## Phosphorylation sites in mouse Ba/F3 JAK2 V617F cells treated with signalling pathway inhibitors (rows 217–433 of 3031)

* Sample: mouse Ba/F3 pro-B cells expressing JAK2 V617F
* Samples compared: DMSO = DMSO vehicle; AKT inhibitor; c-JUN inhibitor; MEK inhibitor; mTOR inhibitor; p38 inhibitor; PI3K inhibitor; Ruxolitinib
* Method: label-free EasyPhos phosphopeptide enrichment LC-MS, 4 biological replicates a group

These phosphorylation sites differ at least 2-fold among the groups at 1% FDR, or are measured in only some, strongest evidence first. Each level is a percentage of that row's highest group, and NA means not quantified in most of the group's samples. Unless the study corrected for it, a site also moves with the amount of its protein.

symbol,site,protein_id,name,DMSO,AKT inhibitor,c-JUN inhibitor,MEK inhibitor,mTOR inhibitor,p38 inhibitor,PI3K inhibitor,Ruxolitinib
Nsfl1c,S114,Q9CZ44,NSFL1 cofactor p47,40,29,34,100,25,34,17,47
Cep55,S23,Q8BT07,Centrosomal protein of 55 kDa,95,74,64,100,69,NA,97,17
Gtf2f1,S433,Q3THK3,General transcription factor IIF subunit 1,40,70,43,41,100,26,27,36
Dennd4a,T1197,E9Q8V6,DENN domain containing 4A,61,100,12,89,74,61,NA,67
Ahctf1,S1214,Q8CJF7,Protein ELYS,49,96,34,80,100,21,13,13
Spout1,S378,Q3UHX9,28S rRNA (uridine-N(3))-methyltransferase,100,43,50,85,43,46,23,51
Kifap3,S60,P70188,Kinesin-associated protein 3,54,91,100,27,76,24,74,69
Plekhm1,S433,Q7TSI1,Pleckstrin homology domain-containing family M member 1,42,91,61,33,78,54,100,8
Amer1,S751,Q7TS75,APC membrane recruitment protein 1,24,25,37,31,25,27,100,19
Phactr4,S503,Q501J7,Phosphatase and actin regulator 4,18,37,58,23,39,24,100,28
Plekha2,S184,Q9ERS5,Pleckstrin homology domain-containing family A member 2,46,35,100,25,58,NA,52,47
Nolc1,T610,E9Q5C9,Nucleolar and coiled-body phosphoprotein 1,75,31,26,72,81,67,100,57
Smc3,S1081,Q9CW03,Structural maintenance of chromosomes protein 3,NA,3,100,NA,NA,NA,NA,NA
Ankrd11,S1808,E9Q4F7,Ankyrin repeat domain-containing protein 11,26,30,100,17,30,NA,55,29
Prrc2c,S2646,Q3TLH4,Protein PRRC2C,100,10,9,49,16,18,8,49
Cmtr1,S27,Q9DBC3,Cap-specific mRNA (nucleoside-2'-O-)-methyltransferase 1,53,43,100,22,61,20,78,62
Gga3,S567,Q8BMI3,ADP-ribosylation factor-binding protein GGA3,93,63,30,18,81,100,56,41
Lin54,S310 and/or S314,Q571G4,Protein lin-54 homolog,100,62,42,66,66,63,25,80
Ddx3x,S594,Q62167,ATP-dependent RNA helicase DDX3X,62,52,100,65,73,47,43,23
Zdhhc5,S428,Q8VDZ4,Palmitoyltransferase ZDHHC5,74,98,35,18,63,100,74,79
Dync1li1,S414,Q8R1Q8,Cytoplasmic dynein 1 light intermediate chain 1,45,43,69,24,44,NA,84,100
Pxn,S130,Q8VI36,Paxillin,59,68,NA,33,100,72,21,21
Niban1,S578,Q3UW53,Protein Niban 1,85,91,19,25,66,73,33,100
Cpsf1,S764,Q9EPU4,Cleavage and polyadenylation specificity factor subunit 1,16,85,47,NA,58,59,66,100
Eef2k,S73,O08796,Eukaryotic elongation factor 2 kinase,71,41,26,82,15,100,NA,21
Samsn1,S107,P57725,SAM domain-containing protein SAMSN-1,56,67,37,91,92,100,27,34
Svil,S248,Q8K4L3,Supervillin,79,87,40,66,100,95,74,12
Kif18b,S677,Q6PFD6,Kinesin-like protein KIF18B,10,49,34,21,29,27,100,26
Rprd1b,S164,Q9CSU0,Regulation of nuclear pre-mRNA domain-containing protein 1B,78,70,48,25,47,67,41,100
Nolc1,T613,E9Q5C9,Nucleolar and coiled-body phosphoprotein 1,75,31,27,72,81,69,100,57
Nfkb1,S940,P25799,Nuclear factor NF-kappa-B p105 subunit,100,35,20,58,61,36,40,80
Tfe3,S557,Q64092,Transcription factor E3,44,55,61,59,87,35,100,58
Med24,S871,Q99K74,Mediator of RNA polymerase II transcription subunit 24,39,53,100,32,55,26,76,60
Jpt1,S92,P97825,Jupiter microtubule associated homolog 1,36,92,45,26,54,27,100,42
Rps6ka4,S682 and/or T687,Q9Z2B9,Ribosomal protein S6 kinase alpha-4,49,66,100,20,58,15,62,11
Prrc2a,S761,Q7TSC1,Protein PRRC2A,100,96,44,90,84,85,25,65
Sipa1l1,S1544,Q8C0T5,Signal-induced proliferation-associated 1-like protein 1,70,78,21,45,100,94,63,49
Hdac1,S406,O09106,Histone deacetylase 1,30,69,NA,37,100,50,61,15
Adam17,T735,Q9Z0F8,Disintegrin and metalloproteinase domain-containing protein 17,73,53,100,25,NA,34,86,71
Wdr33,S1204,Q8K4P0,pre-mRNA 3' end processing protein WDR33,87,28,28,16,24,66,100,62
Spout1,S374,Q3UHX9,28S rRNA (uridine-N(3))-methyltransferase,99,31,16,100,22,35,13,45
Dcp1a,S335 and/or S339,Q91YD3,mRNA-decapping enzyme 1A,100,46,23,51,56,80,37,43
Snx2,S97,Q9CWK8,Sorting nexin-2,50,100,33,15,61,50,63,44
Spc24,S181,Q9D083,Kinetochore protein Spc24,63,11,7,8,NA,10,5,100
Thoc2,S1417,B1AZI6,THO complex subunit 2,21,21,100,31,94,16,27,21
Incenp,S72,Q9WU62,Inner centromere protein,38,65,11,32,79,100,45,14
Srsf5,S250,O35326,Serine/arginine-rich splicing factor 5,38,45,34,40,33,36,100,59
Pnn,S380,O35691,Pinin,76,79,58,69,72,62,21,100
Rbm12,S422,Q8R4X3,RNA-binding protein 12,87,30,26,100,33,52,29,62
Mrtfb,S66,P59759,Myocardin-related transcription factor B,79,57,26,NA,100,97,44,41
Zdhhc5,S427,Q8VDZ4,Palmitoyltransferase ZDHHC5,79,98,35,18,63,100,74,79
Stim1,S257,P70302,Stromal interaction molecule 1,62,34,28,57,28,40,100,60
P2ry1,S346,P49650,P2Y purinoceptor 1,45,7,31,24,7,41,100,43
Kri1,S96,Q8VDQ9,Protein KRI1 homolog,62,78,68,16,55,17,NA,100
Atxn2l,S337,Q7TQH0,Ataxin-2-like protein,100,62,53,90,69,96,35,86
Tbc1d4,S348,Q8BYJ6,TBC1 domain family member 4,31,26,100,25,52,23,16,17
Atg2b,S1741,Q80XK6,Autophagy-related protein 2 homolog B,71,73,58,50,100,81,59,30
Dock10,S1257,Q8BZN6,Dedicator of cytokinesis protein 10,100,57,27,78,55,76,46,42
Nedd4,S309,P46935,E3 ubiquitin-protein ligase NEDD4,40,39,31,24,28,NA,100,23
Znf106,S1041,O88466,Zinc finger protein 106,71,73,100,90,88,12,9,61
Atg2b,S496,Q80XK6,Autophagy-related protein 2 homolog B,50,74,92,33,71,17,100,49
Mideas,S456,E9Q2I4,Mitotic deacetylase associated SANT domain protein,100,50,49,43,35,47,26,43
Ssh2,S36,Q5SW75,Protein phosphatase Slingshot homolog 2,40,41,NA,100,93,22,66,92
Slc4a2,S439,P13808,Anion exchange protein 2,100,9,18,46,6,43,8,90
Hmgn1,S87,P18608,Non-histone chromosomal protein HMG-14,13,26,27,81,21,24,100,14
Q922M7,S193,Q922M7,Ashwin,55,93,100,32,93,53,95,76
Leo1,S278,Q5XJE5,RNA polymerase-associated protein LEO1,26,21,100,20,61,34,29,37
Med9,S50,Q8VCS6,Mediator of RNA polymerase II transcription subunit 9,100,38,47,100,43,66,16,64
Pikfyve,S23,Q9Z1T6,1-phosphatidylinositol 3-phosphate 5-kinase,68,90,49,29,100,89,41,17
Pikfyve,S20,Q9Z1T6,1-phosphatidylinositol 3-phosphate 5-kinase,63,65,35,10,100,92,22,14
Esf1,S156,Q3V1V3,ESF1 homolog,60,51,100,64,70,61,52,19
Bclaf1,T190,Q8K019,Bcl-2-associated transcription factor 1,36,100,24,NA,23,44,21,90
Znf592,S359,Q8BHZ4,Zinc finger protein 592,64,7,75,72,4,68,100,69
Cdkn1a,S2,P39689,Cyclin-dependent kinase inhibitor 1,76,69,24,54,31,NA,100,NA
Gpn1,S314,Q8VCE2,GPN-loop GTPase 1,62,36,95,41,62,24,46,100
Ncoa5,S381,Q91W39,Nuclear receptor coactivator 5,67,58,30,100,95,50,63,47
Srrm2,S1878,Q8BTI8,Serine/arginine repetitive matrix protein 2,43,53,32,100,45,85,65,78
Srrm2,T1880,Q8BTI8,Serine/arginine repetitive matrix protein 2,43,53,32,100,45,85,65,78
Dot1l,S877,F7CVL0,"Histone-lysine N-methyltransferase, H3 lysine-79 specific",100,91,25,93,67,95,70,46
Acaca,S25,Q5SWU9,Acetyl-CoA carboxylase 1,100,84,95,48,93,23,72,7
Ptpn12,S606,P35831,Tyrosine-protein phosphatase non-receptor type 12,47,52,32,32,26,37,44,100
Lpin1,S287,Q91ZP3,Phosphatidate phosphatase LPIN1,NA,100,9,NA,79,67,NA,NA
Mki67,S452,E9PVX6,Proliferation marker protein Ki-67,35,28,NA,35,NA,44,19,100
Map4,S667,P27546,Microtubule-associated protein 4,77,83,85,89,100,63,85,12
F11r,T286,O88792,Junctional adhesion molecule A,66,NA,55,100,62,49,47,14
Ranbp2,T779,Q9ERU9,E3 SUMO-protein ligase RanBP2,10,23,9,9,8,13,100,10
Phrf1,S864,A6H619,PHD and RING finger domain-containing protein 1,59,84,100,NA,57,28,89,85
Ubr4,S1761,A2AN08,E3 ubiquitin-protein ligase UBR4,100,25,NA,86,26,35,6,52
Lig3,S906,P97386,DNA ligase 3,47,11,NA,72,100,61,46,10
Rbbp6,S1535,P97868,E3 ubiquitin-protein ligase RBBP6,9,29,49,46,27,22,100,13
Ccnl1,S344,Q52KE7,Cyclin-L1,64,29,100,12,84,19,71,82
Snx2,T101,Q9CWK8,Sorting nexin-2,54,100,30,28,68,72,94,75
Golga5,S116,Q9QYE6,Golgin subfamily A member 5,73,33,46,71,37,62,25,100
Phax,T80,Q9JJT9,Phosphorylated adapter RNA export protein,100,45,NA,NA,NA,52,39,13
Fhod1,T499,Q6P9Q4,FH1/FH2 domain-containing protein 1,44,57,26,NA,74,65,100,40
Tfe3,S553,Q64092,Transcription factor E3,46,55,64,61,86,38,100,61
Lmtk2,S611 and/or S615,Q3TYD6,Serine/threonine-protein kinase LMTK2,67,71,44,25,100,73,61,37
Ticrr,S1531,Q8BQ33,Treslin,84,36,26,100,19,71,27,45
Wipf1,S330,Q8K1I7,WAS/WASL-interacting protein family member 1,56,76,63,66,66,38,100,99
Fam91a1,S674,Q3UVG3,Protein FAM91A1,14,NA,100,NA,68,NA,NA,86
Scamp3,S78,O35609,Secretory carrier-associated membrane protein 3,33,21,100,17,59,11,34,14
Hdac1,S409,O09106,Histone deacetylase 1,49,100,14,51,94,59,82,19
Mcm4,S2,P49717,DNA replication licensing factor MCM4,21,85,100,74,81,60,5,71
Thrap3,S268,Q569Z6,Thyroid hormone receptor-associated protein 3,76,63,37,52,47,80,86,100
Zc3h13,S1259,E9Q784,Zinc finger CCCH domain-containing protein 13,66,63,16,100,53,59,48,82
Ptpn12,S608,P35831,Tyrosine-protein phosphatase non-receptor type 12,49,52,32,27,27,34,43,100
Rtn3,S31,Q9ES97,Reticulon-3,100,77,55,100,64,67,32,73
Zyx,S336,Q62523,Zyxin,95,82,49,48,93,86,100,40
Ncbp1,S7,Q3UYV9,Nuclear cap-binding protein subunit 1,51,52,53,25,72,49,100,73
Stk10,S513,O55098,Serine/threonine-protein kinase 10,100,87,40,74,96,75,33,75
Rbm39,S97,Q8VH51,RNA-binding protein 39,100,60,45,88,81,98,50,12
Larp1,S494,Q6ZQ58,La-related protein 1,86,92,20,100,82,85,5,88
Rps6kb1,S441 and/or T444,Q8BSK8,Ribosomal protein S6 kinase beta-1,78,57,37,32,81,100,NA,33
Rc3h1,S535,Q4VGL6,Roquin-1,71,62,100,62,NA,66,5,71
Traf7,S15,Q922B6,E3 ubiquitin-protein ligase TRAF7,64,66,10,59,16,59,100,75
Chlsn,S180,Q9CXL3,Cholesin,91,83,9,7,27,100,90,91
H1-3,T147,P43277,Histone H1.3,78,73,11,74,20,100,50,58
Chd1,S1353,P40201,Chromodomain-helicase-DNA-binding protein 1,33,38,31,24,36,27,100,46
Pcnx3,S136,Q8VI59,Pecanex-like protein 3,100,54,48,75,55,66,25,81
Svil,S666,Q8K4L3,Supervillin,100,80,36,79,51,59,31,32
Fnbp4,S440,Q6ZQ03,Formin-binding protein 4,88,26,13,68,17,100,21,18
Zc3h11a,S289,Q6NZF1,Zinc finger CCCH domain-containing protein 11A,NA,94,100,78,47,39,18,3
Ccs,S267,Q9WU84,Copper chaperone for superoxide dismutase,82,47,25,82,44,32,100,68
Sipa1l1,T1552,Q8C0T5,Signal-induced proliferation-associated 1-like protein 1,79,71,18,45,94,100,79,49
Pom121,S370,Q8K3Z9,Nuclear envelope pore membrane protein POM 121,84,72,NA,100,65,NA,36,15
Ercc5,S572,P35689,DNA excision repair protein ERCC-5,53,68,58,11,58,64,59,100
Etv6,S30,P97360,Transcription factor ETV6,47,100,35,54,83,56,80,35
Rpl35,S42,Q6ZWV7,Large ribosomal subunit protein uL29,28,18,80,30,32,15,45,100
Sbno1,S791,Q689Z5,Protein strawberry notch homolog 1,40,73,39,70,46,49,22,100
Rabl6,S637 and/or S638,Q5U3K5,Rab-like protein 6,83,77,55,21,82,100,51,100
Dennd4a,S1194,E9Q8V6,DENN domain containing 4A,90,97,12,100,72,69,NA,65
Tex2,T261,Q6ZPJ0,Testis-expressed protein 2,40,97,91,46,100,24,88,88
Dnajc6,S595,Q80TZ3,Auxilin,18,34,73,11,100,16,79,12
Ythdf2,S5,Q91YT7,YTH domain-containing family protein 2,63,57,33,67,58,39,100,59
Sae1,S189,Q9R1T2,SUMO-activating enzyme subunit 1,43,77,39,41,40,30,100,64
Rrp8,S62 and/or S64,Q9DB85,Ribosomal RNA-processing protein 8,63,60,45,100,53,49,18,72
Nufip1,S394,Q9QXX8,FMR1-interacting protein NUFIP1,100,45,78,32,56,88,64,84
Gtse1,S720,Q8R080,G2 and S phase-expressed protein 1,73,100,33,22,50,46,47,38
Aff1,S197,O88573,AF4/FMR2 family member 1,29,62,57,83,55,100,43,21
Dennd4c,S1637,A6H8H2,DENN domain-containing protein 4C,74,56,88,31,59,48,54,100
Hsph1,S810,Q61699,Heat shock protein 105 kDa,100,38,43,90,18,50,34,46
Mcm4,T19,P49717,DNA replication licensing factor MCM4,100,76,36,76,60,70,53,83
Mki67,S277,E9PVX6,Proliferation marker protein Ki-67,35,62,5,52,75,100,75,44
Pcf11,S495,G3X9Z4,Pre-mRNA cleavage complex 2 protein Pcf11,79,57,27,68,53,59,75,100
Mettl3,S30,Q8C3P7,N(6)-adenosine-methyltransferase catalytic subunit METTL3,100,79,NA,11,24,NA,NA,NA
Svil,T811,Q8K4L3,Supervillin,87,73,74,99,100,92,34,41
Pag1,S292 and/or S295,Q3U1F9,Phosphoprotein associated with glycosphingolipid-enriched microdomains 1,60,74,38,90,100,85,33,49
Znf830,S187,Q8R1N0,Zinc finger protein 830,84,89,NA,46,89,100,94,10
Sde2,S279,Q8K1J5,Splicing regulator SDE2,43,37,NA,49,26,49,100,51
Srsf9,S190,Q9D0B0,Serine/arginine-rich splicing factor 9,100,63,11,59,20,44,37,57
Usp10,S359,P52479,Ubiquitin carboxyl-terminal hydrolase 10,100,60,70,83,54,62,29,72
Ube4b,S31,Q9ES00,Ubiquitin conjugation factor E4 B,46,77,20,46,60,52,100,43
Map3k7,S428,Q62073,Mitogen-activated protein kinase kinase kinase 7,NA,NA,100,6,NA,NA,NA,NA
Edc3,S131,Q8K2D3,Enhancer of mRNA-decapping protein 3,91,49,48,100,59,90,24,32
Sh3rf1,S741,Q69ZI1,E3 ubiquitin-protein ligase SH3RF1,100,62,46,23,47,59,43,65
Cdkn2aip,S169,Q8BI72,CDKN2A-interacting protein,12,42,23,33,24,35,100,8
Ubl7,S230,Q91W67,Ubiquitin-like protein 7,67,38,53,47,53,72,15,100
Larp1,T842,Q6ZQ58,La-related protein 1,37,33,38,100,NA,68,14,38
Srrm2,S1209,Q8BTI8,Serine/arginine repetitive matrix protein 2,51,56,100,85,33,74,66,76
Nucks1,S19,Q80XU3,Nuclear ubiquitous casein and cyclin-dependent kinase substrate 1,84,79,99,84,89,100,7,72
Rhbdf2,S293,Q80WQ6,Inactive rhomboid protein 2,67,84,100,13,72,21,73,71
Usp6nl,S582 and/or S584,Q80XC3,USP6 N-terminal-like protein,70,83,44,34,97,77,100,38
Rplp2,S105,P99027,Large ribosomal subunit protein P2,21,78,65,100,88,67,54,56
Prrc2c,S1051,Q3TLH4,Protein PRRC2C,97,85,76,21,95,100,82,56
Crtc2,S70,Q3U182,CREB-regulated transcription coactivator 2,100,14,NA,68,29,48,NA,58
Zmym4,S121,A2A791,Zinc finger MYM-type protein 4,94,4,93,38,NA,100,69,60
Rbm12,S424,Q8R4X3,RNA-binding protein 12,100,35,30,77,38,60,33,72
Glcci1,S96,Q8K3I9,Glucocorticoid-induced transcript 1 protein,79,19,18,92,79,88,100,51
Serbp1,Y244,Q9CY58,SERPINE1 mRNA-binding protein 1,NA,NA,100,NA,NA,7,NA,NA
Chd1,S1098,P40201,Chromodomain-helicase-DNA-binding protein 1,10,NA,NA,NA,NA,NA,100,NA
Git1,S601,Q68FF6,ARF GTPase-activating protein GIT1,66,78,NA,79,88,100,27,39
Larp1,S828,Q6ZQ58,La-related protein 1,23,13,6,100,NA,30,9,5
Cep350,S1812,E9Q309,Centrosome-associated protein 350,NA,NA,66,19,67,NA,100,NA
Lnpk,S411,Q7TQ95,Endoplasmic reticulum junction formation protein lunapark,49,69,94,42,76,36,100,91
Phactr4,S505,Q501J7,Phosphatase and actin regulator 4,24,40,62,26,46,25,100,32
Hycc1,S453,Q6P9N1,Hyccin,85,98,58,100,95,84,44,38
Enah,S144,Q03173,Protein enabled homolog,64,43,43,16,41,NA,NA,100
Nfrkb,S351,Q6PIJ4,Nuclear factor related to kappa-B-binding protein,59,71,100,49,8,39,59,76
Smarcc1,S824,P97496,SWI/SNF complex subunit SMARCC1,33,59,94,56,98,52,100,43
Rhox5,S22,P52651,Homeobox protein Rhox5,49,86,53,67,72,53,100,27
Tp53bp1,S1675,P70399,TP53-binding protein 1,38,26,100,36,98,37,68,30
Tex2,S265,Q6ZPJ0,Testis-expressed protein 2,49,69,83,33,100,75,77,59
Ankle2,S820,Q6P1H6,Ankyrin repeat and LEM domain-containing protein 2,80,53,40,NA,100,93,35,25
Ccdc6,S233,D3YZP9,Coiled-coil domain-containing protein 6,71,82,56,39,100,71,70,43
Hmgn1,S84,P18608,Non-histone chromosomal protein HMG-14,18,17,10,59,NA,14,100,22
Myo9b,S1245,Q9QY06,Unconventional myosin-IXb,33,100,12,46,59,31,41,48
Cdk13,S1054,Q69ZA1,Cyclin-dependent kinase 13,46,29,100,NA,58,37,34,24
Pcm1,S1432,Q9R0L6,Pericentriolar material 1 protein,24,42,44,100,48,39,64,12
Khdrbs1,S38,Q60749,"KH domain-containing, RNA-binding, signal transduction-associated protein 1",NA,13,NA,100,12,NA,NA,NA
Ccnl1,S347,Q52KE7,Cyclin-L1,74,43,100,23,81,29,72,99
Jade3,S571,Q6IE82,Protein Jade-3,73,26,69,81,66,NA,100,7
Bbx,S242,Q8VBW5,HMG box transcription factor BBX,57,71,47,33,84,100,60,38
Ubap2l,S436,Q80X50,Ubiquitin-associated protein 2-like,80,34,13,21,28,100,63,42
Csnk1d,S331,Q9DC28,Casein kinase I isoform delta,70,71,NA,30,13,5,70,100
Sipa1l1,S1487,Q8C0T5,Signal-induced proliferation-associated 1-like protein 1,100,44,49,65,54,69,20,60
Fam91a1,S671,Q3UVG3,Protein FAM91A1,2,72,100,84,72,72,NA,32
Rbm7,S136,Q9CQT2,RNA-binding protein 7,34,28,100,14,39,NA,59,48
Ncoa3,S850,O09000,Nuclear receptor coactivator 3,53,60,89,31,52,40,100,65
Deaf1,S177,Q9Z1T5,Deformed epidermal autoregulatory factor 1 homolog,13,76,84,79,59,89,100,62
Ppig,S694,A2AR02,Peptidyl-prolyl cis-trans isomerase G,74,100,15,55,NA,63,20,64
Cdk12,S342,Q14AX6,Cyclin-dependent kinase 12,69,74,40,73,74,91,85,100
Kri1,S99,Q8VDQ9,Protein KRI1 homolog,57,89,57,18,36,NA,NA,100
Arhgap1,S51,Q5FWK3,Rho GTPase-activating protein 1,91,94,95,48,100,35,92,84
Prrc2c,S102,Q3TLH4,Protein PRRC2C,100,65,NA,43,81,83,76,28
Epb4.1,S146,A2A842,Protein 4.1,25,17,100,31,55,32,95,NA
Arfgef2,S356,A2A5R2,Brefeldin A-inhibited guanine nucleotide-exchange protein 2,100,62,56,81,41,43,22,49
Stim2,S523,P83093,Stromal interaction molecule 2,17,69,100,78,78,73,65,41
Clasp2,S319,Q8BRT1,CLIP-associating protein 2,100,44,59,54,NA,55,60,23
Dstn,S3,Q9R0P5,Destrin,89,100,85,96,86,57,62,45
Phactr4,S148,Q501J7,Phosphatase and actin regulator 4,66,66,36,28,100,81,51,23
Plec,S4396,Q9QXS1,Plectin,53,57,22,60,58,35,46,100
Rragc,S15,Q99K70,Ras-related GTP-binding protein C,97,55,39,100,NA,90,NA,21
Baz1a,S1341,O88379,Bromodomain adjacent to zinc finger domain protein 1A,100,NA,NA,80,NA,5,NA,NA
Tjp2,Y914,Q9Z0U1,Tight junction protein 2,70,74,94,14,79,100,65,68
Ssh2,S40,Q5SW75,Protein phosphatase Slingshot homolog 2,59,62,NA,92,95,33,100,98
Acin1,S825,Q9JIX8,Apoptotic chromatin condensation inducer in the nucleus,68,46,53,45,39,32,76,100
Ythdc2,S1236,B2RR83,3'-5' RNA helicase YTHDC2,100,60,31,85,80,80,99,78